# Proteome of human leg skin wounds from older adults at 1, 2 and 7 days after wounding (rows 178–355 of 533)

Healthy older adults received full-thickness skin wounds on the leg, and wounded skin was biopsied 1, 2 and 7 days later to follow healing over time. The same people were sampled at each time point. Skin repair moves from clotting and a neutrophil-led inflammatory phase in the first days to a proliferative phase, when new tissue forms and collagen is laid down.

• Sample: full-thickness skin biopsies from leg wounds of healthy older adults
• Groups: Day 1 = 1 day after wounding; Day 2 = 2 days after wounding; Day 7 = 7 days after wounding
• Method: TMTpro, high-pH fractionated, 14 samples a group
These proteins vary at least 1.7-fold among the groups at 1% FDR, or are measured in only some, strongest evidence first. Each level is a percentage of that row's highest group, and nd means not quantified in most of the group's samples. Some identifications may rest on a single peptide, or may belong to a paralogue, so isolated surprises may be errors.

• STOM	Day 1 = 40, Day 2 = 100, Day 7 = 69
• CST6	Day 1 = 100, Day 2 = 48, Day 7 = 44
• CMA1	Day 1 = 100, Day 2 = 45, Day 7 = 39
• CAT	Day 1 = 43, Day 2 = 100, Day 7 = 70
• COL3A1	Day 1 = 100, Day 2 = 43, Day 7 = 37
• UQCRB	Day 1 = 100, Day 2 = 40, Day 7 = 45
• NCF4	Day 1 = 45, Day 2 = 100, Day 7 = 75
• AZU1	Day 1 = 38, Day 2 = 100, Day 7 = 78
• BZW1	Day 1 = 48, Day 2 = 74, Day 7 = 100
• MYH11	Day 1 = 100, Day 2 = 67, Day 7 = 35
• CLEC3B	Day 1 = 100, Day 2 = 46, Day 7 = 47
• KIAA1143	Day 1 = 100, Day 2 = 40, Day 7 = 40
• DDAH1	Day 1 = 100, Day 2 = 69, Day 7 = 48
• NNMT	Day 1 = 38, Day 2 = 39, Day 7 = 100
• MMRN1	Day 1 = 39, Day 2 = 100, Day 7 = 67
• LMNA	Day 1 = 100, Day 2 = 62, Day 7 = 48
• DNASE2	Day 1 = 100, Day 2 = 57, Day 7 = 51
• ICAM3	Day 1 = 37, Day 2 = 100, Day 7 = 53
• SBDS	Day 1 = 100, Day 2 = 60, Day 7 = 57
• TIMP1	Day 1 = 50, Day 2 = 76, Day 7 = 100
• GLO1	Day 1 = 100, Day 2 = 54, Day 7 = 49
• PDLIM4	Day 1 = 100, Day 2 = 50, Day 7 = 48
• RPS20	Day 1 = 100, Day 2 = 45, Day 7 = 70
• SERPINB5	Day 1 = 100, Day 2 = 49, Day 7 = 72
• AHSP	Day 1 = 34, Day 2 = 100, Day 7 = 89
• CAVIN1	Day 1 = 100, Day 2 = 55, Day 7 = 45
• FAM25G	Day 1 = 61, Day 2 = 47, Day 7 = 100
• LYVE1	Day 1 = 100, Day 2 = 53, Day 7 = 44
• SCGB1D2	Day 1 = 100, Day 2 = 42, Day 7 = 22
• GMFG	Day 1 = 52, Day 2 = 82, Day 7 = 100
• ERO1A	Day 1 = 51, Day 2 = 79, Day 7 = 100
• ARL3	Day 1 = 100, Day 2 = 44, Day 7 = 62
• SMTN	Day 1 = 100, Day 2 = 48, Day 7 = 36
• YBX3	Day 1 = 100, Day 2 = 45, Day 7 = 47
• APOC1	Day 1 = 37, Day 2 = 100, Day 7 = 96
• SDF4	Day 1 = 100, Day 2 = 40, Day 7 = 52
• METAP2	Day 1 = 100, Day 2 = 35, Day 7 = 48
• UQCRH	Day 1 = 100, Day 2 = 55, Day 7 = 42
• FCN1	Day 1 = 34, Day 2 = 100, Day 7 = 48
• FGB	Day 1 = 44, Day 2 = 94, Day 7 = 100
• SUMO4	Day 1 = 100, Day 2 = 51, Day 7 = 56
• LPP	Day 1 = 100, Day 2 = 67, Day 7 = 47
• MYH9	Day 1 = 52, Day 2 = 100, Day 7 = 86
• CALD1	Day 1 = 100, Day 2 = 48, Day 7 = 43
• OXR1	Day 1 = 100, Day 2 = 69, Day 7 = 53
• HMGN4	Day 1 = 100, Day 2 = 56, Day 7 = 44
• H3-3A	Day 1 = 100, Day 2 = 39, Day 7 = 58
• PNP	Day 1 = 47, Day 2 = 100, Day 7 = 97
• HSPH1	Day 1 = 53, Day 2 = 71, Day 7 = 100
• C4BPA	Day 1 = 46, Day 2 = 91, Day 7 = 100
• ATP5IF1	Day 1 = 100, Day 2 = 55, Day 7 = 51
• SNX18	Day 1 = 100, Day 2 = 63, Day 7 = 57
• FGG	Day 1 = 43, Day 2 = 86, Day 7 = 100
• TPD52	Day 1 = 100, Day 2 = 55, Day 7 = 54
• MME	Day 1 = 49, Day 2 = 100, Day 7 = 86
• DNAJB2	Day 1 = 100, Day 2 = 69, Day 7 = 51
• NHP2	Day 1 = 100, Day 2 = 44, Day 7 = 49
• IPO5	Day 1 = 50, Day 2 = 80, Day 7 = 100
• IMUP	Day 1 = 100, Day 2 = 40, Day 7 = 36
• GLTP	Day 1 = 100, Day 2 = 54, Day 7 = 66
• LBR	Day 1 = 39, Day 2 = 100, Day 7 = 87
• CFL2	Day 1 = 100, Day 2 = 61, Day 7 = 47
• CDH1	Day 1 = 100, Day 2 = 64, Day 7 = 54
• ZC3H18	Day 1 = 100, Day 2 = 49, Day 7 = 57
• MLEC	Day 1 = 50, Day 2 = 100, Day 7 = 67
• TGM3	Day 1 = 100, Day 2 = 57, Day 7 = 49
• NEDD4	Day 1 = 50, Day 2 = 100, Day 7 = 72
• NCF2	Day 1 = 48, Day 2 = 100, Day 7 = 75
• TAX1BP3	Day 1 = 100, Day 2 = 50, Day 7 = 58
• SERPINB4	Day 1 = 45, Day 2 = 75, Day 7 = 100
• VWF	Day 1 = 51, Day 2 = 100, Day 7 = 80
• HM13	Day 1 = 45, Day 2 = 93, Day 7 = 100
• POSTN	Day 1 = 100, Day 2 = 62, Day 7 = 50
• FABP5	Day 1 = 54, Day 2 = 42, Day 7 = 100
• ATP5F1E	Day 1 = 100, Day 2 = 54, Day 7 = 49
• SERPINF1	Day 1 = 100, Day 2 = 51, Day 7 = 70
• A2M	Day 1 = 48, Day 2 = 86, Day 7 = 100
• PLBD1	Day 1 = 47, Day 2 = 100, Day 7 = 71
• RAB10	Day 1 = 54, Day 2 = 100, Day 7 = 83
• PALMD	Day 1 = 100, Day 2 = 66, Day 7 = 54
• COTL1	Day 1 = 52, Day 2 = 94, Day 7 = 100
• SERPINB10	Day 1 = 45, Day 2 = 100, Day 7 = 81
• APOB	Day 1 = 51, Day 2 = 97, Day 7 = 100
• CD99	Day 1 = 100, Day 2 = 55, Day 7 = 47
• FLOT2	Day 1 = 50, Day 2 = 100, Day 7 = 81
• PACSIN2	Day 1 = 100, Day 2 = 69, Day 7 = 56
• CD47	Day 1 = 49, Day 2 = 100, Day 7 = 58
• KIAA1217	Day 1 = 100, Day 2 = 72, Day 7 = 49
• TAGLN	Day 1 = 100, Day 2 = 46, Day 7 = 41
• SUMO2	Day 1 = 100, Day 2 = 46, Day 7 = 69
• CRK	Day 1 = 100, Day 2 = 67, Day 7 = 57
• TPM2	Day 1 = 100, Day 2 = 56, Day 7 = 38
• CNN1	Day 1 = 100, Day 2 = 43, Day 7 = 32
• SRP14	Day 1 = 100, Day 2 = 51, Day 7 = 65
• PPIF	Day 1 = 46, Day 2 = 96, Day 7 = 100
• BDH2	Day 1 = 100, Day 2 = 68, Day 7 = 53
• MRPL53	Day 1 = 100, Day 2 = 41, Day 7 = 53
• MVP	Day 1 = 58, Day 2 = 72, Day 7 = 100
• AAMDC	Day 1 = 100, Day 2 = 61, Day 7 = 50
• SHMT2	Day 1 = 57, Day 2 = 86, Day 7 = 100
• CIRBP	Day 1 = 100, Day 2 = 50, Day 7 = 48
• PPL	Day 1 = 100, Day 2 = 67, Day 7 = 51
• SLC3A2	Day 1 = 51, Day 2 = 69, Day 7 = 100
• GCSH	Day 1 = 100, Day 2 = 68, Day 7 = 54
• RBM3	Day 1 = 100, Day 2 = 47, Day 7 = 73
• HBZ	Day 1 = 38, Day 2 = 100, Day 7 = 61
• CALML5	Day 1 = 100, Day 2 = 55, Day 7 = 53
• ARPC5L	Day 1 = 100, Day 2 = 50, Day 7 = 76
• ADD3	Day 1 = 100, Day 2 = 70, Day 7 = 57
• IVL	Day 1 = 48, Day 2 = 63, Day 7 = 100
• SERPINB1	Day 1 = 45, Day 2 = 84, Day 7 = 100
• ATP5F1D	Day 1 = 100, Day 2 = 60, Day 7 = 57
• DPP4	Day 1 = 100, Day 2 = 66, Day 7 = 48
• SSC5D	Day 1 = 100, Day 2 = 78, Day 7 = 51
• DDI2	Day 1 = 56, Day 2 = 100, Day 7 = 86
• PTPN6	Day 1 = 50, Day 2 = 100, Day 7 = 75
• CLTB	Day 1 = 100, Day 2 = 52, Day 7 = 61
• MMP10	Day 1 = 47, Day 2 = 100, Day 7 = 94
• MYLK	Day 1 = 100, Day 2 = 68, Day 7 = 45
• COL1A2	Day 1 = 100, Day 2 = 50, Day 7 = 34
• CPXM1	Day 1 = 46, Day 2 = 56, Day 7 = 100
• ADIRF	Day 1 = 100, Day 2 = 71, Day 7 = 41
• IARS1	Day 1 = 55, Day 2 = 78, Day 7 = 100
• HSPE1	Day 1 = 100, Day 2 = 54, Day 7 = 55
• PLBD2	Day 1 = 100, Day 2 = 62, Day 7 = 54
• HINT1	Day 1 = 100, Day 2 = 51, Day 7 = 80
• SYNM	Day 1 = 100, Day 2 = 72, Day 7 = 44
• FERMT3	Day 1 = 46, Day 2 = 100, Day 7 = 81
• ARPC1B	Day 1 = 55, Day 2 = 82, Day 7 = 100
• FBLN2	Day 1 = 100, Day 2 = 79, Day 7 = 53
• ZRANB2	Day 1 = 100, Day 2 = 51, Day 7 = 49
• ARPC4	Day 1 = 56, Day 2 = 100, Day 7 = 90
• CHMP1A	Day 1 = 100, Day 2 = 52, Day 7 = 52
• CALML3	Day 1 = 100, Day 2 = 49, Day 7 = 75
• FN1	Day 1 = 52, Day 2 = 100, Day 7 = 97
• ATP6V1G1	Day 1 = 100, Day 2 = 54, Day 7 = 67
• AKR1C1	Day 1 = 100, Day 2 = 53, Day 7 = 59
• TPI1	Day 1 = 100, Day 2 = 60, Day 7 = 56
• AKR1B10	Day 1 = 53, Day 2 = 66, Day 7 = 100
• MYO10	Day 1 = 44, Day 2 = 100, Day 7 = 95
• MFAP5	Day 1 = 100, Day 2 = 51, Day 7 = 51
• ASPN	Day 1 = 100, Day 2 = 65, Day 7 = 40
• GUSB	Day 1 = 100, Day 2 = 63, Day 7 = 48
• DYSF	Day 1 = 48, Day 2 = 100, Day 7 = 66
• FLOT1	Day 1 = 54, Day 2 = 100, Day 7 = 73
• PCNA	Day 1 = 53, Day 2 = 61, Day 7 = 100
• HSPA1B	Day 1 = 100, Day 2 = 67, Day 7 = 55
• CSRP2	Day 1 = 100, Day 2 = 51, Day 7 = 50
• CTNNBIP1	Day 1 = 100, Day 2 = 48, Day 7 = 46
• RP2	Day 1 = 51, Day 2 = 100, Day 7 = 80
• APCS	Day 1 = 100, Day 2 = 56, Day 7 = 42
• MEPCE	Day 1 = 100, Day 2 = 56, Day 7 = 50
• SRSF6	Day 1 = 100, Day 2 = 48, Day 7 = 70
• CWC15	Day 1 = 100, Day 2 = 52, Day 7 = 64
• DSG3	Day 1 = 56, Day 2 = 90, Day 7 = 100
• MYH16	Day 1 = 43, Day 2 = 100, Day 7 = 71
• C5	Day 1 = 53, Day 2 = 79, Day 7 = 100
• PTPN1	Day 1 = 53, Day 2 = 100, Day 7 = 98
• UBE2V1	Day 1 = 53, Day 2 = 87, Day 7 = 100
• ZPR1	Day 1 = 54, Day 2 = 77, Day 7 = 100
• ADI1	Day 1 = 100, Day 2 = 55, Day 7 = 66
• FASN	Day 1 = 51, Day 2 = 100, Day 7 = 71
• COL2A1	Day 1 = 100, Day 2 = 51, Day 7 = 35
• DTNBP1	Day 1 = 100, Day 2 = 51, Day 7 = 55
• FABP3	Day 1 = 100, Day 2 = 61, Day 7 = 47
• IDH3G	Day 1 = 100, Day 2 = 64, Day 7 = 57
• NEXN	Day 1 = 100, Day 2 = 78, Day 7 = 54
• HNRNPAB	Day 1 = 100, Day 2 = 52, Day 7 = 97
• LIMCH1	Day 1 = 100, Day 2 = 73, Day 7 = 52
• KRT18	Day 1 = 100, Day 2 = 70, Day 7 = 43
• DES	Day 1 = 100, Day 2 = 62, Day 7 = 37
• LSM3	Day 1 = 100, Day 2 = 54, Day 7 = 64
• LEMD2	Day 1 = 100, Day 2 = 74, Day 7 = 45
• FMOD	Day 1 = 100, Day 2 = 56, Day 7 = 59
• NQO2	Day 1 = 100, Day 2 = 78, Day 7 = 49
• TOMM40	Day 1 = 53, Day 2 = 100, Day 7 = 77
• GNG12	Day 1 = 100, Day 2 = 60, Day 7 = 54
• GPNMB	Day 1 = 100, Day 2 = 47, Day 7 = 44